**Triton X-100-soluble proteins of human pancreatic islets after CDDO or tunicamycin exposure, and of islets from type 2 diabetes donors**

Human pancreatic islets were lysed in Triton X-100 buffer, and the detergent-soluble supernatant was profiled by isobaric-tag proteomics. Islets were exposed to DMSO vehicle, to CDDO or to tunicamycin, and islets from donors with type 2 diabetes were included for comparison. CDDO is a synthetic oleanane triterpenoid that inhibits the mitochondrial matrix protease LONP1 and also activates the NRF2 antioxidant response. Tunicamycin blocks N-linked glycosylation and is a standard inducer of endoplasmic reticulum stress.

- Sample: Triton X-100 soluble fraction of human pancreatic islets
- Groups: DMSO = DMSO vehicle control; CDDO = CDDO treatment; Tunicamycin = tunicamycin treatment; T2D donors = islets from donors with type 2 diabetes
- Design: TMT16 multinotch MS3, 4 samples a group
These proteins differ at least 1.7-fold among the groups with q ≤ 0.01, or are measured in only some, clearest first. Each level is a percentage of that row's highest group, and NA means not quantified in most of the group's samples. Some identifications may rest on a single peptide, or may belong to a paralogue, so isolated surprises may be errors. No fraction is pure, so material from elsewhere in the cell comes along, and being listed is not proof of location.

symbol	DMSO	CDDO	Tunicamycin	T2D donors
HMOX1	7	100	9	9
OCIAD2	94	31	100	84
CHCHD2	95	36	95	100
SLC25A22	100	30	100	96
EI24	88	29	91	100
TMBIM6	85	37	80	100
KPNB1	95	37	94	100
ERAL1	86	41	100	91
MTPAP	92	45	100	90
GCLM	53	100	53	50
ANKRD46	61	100	63	53
EIF4G1	98	56	98	100
OSGEPL1	83	57	100	81

The NRF2 targets heme oxygenase 1 (HMOX1) and the glutamate–cysteine ligase regulatory subunit (GCLM) are highest with CDDO, consistent with its known activation of NRF2. Several mitochondrial proteins, including ERAL1, MTPAP, OSGEPL1, SLC25A22 and CHCHD2, are lower with CDDO. The diabetic islets come from different donors than the treated islets, so donor-to-donor differences may contribute to that group's profile.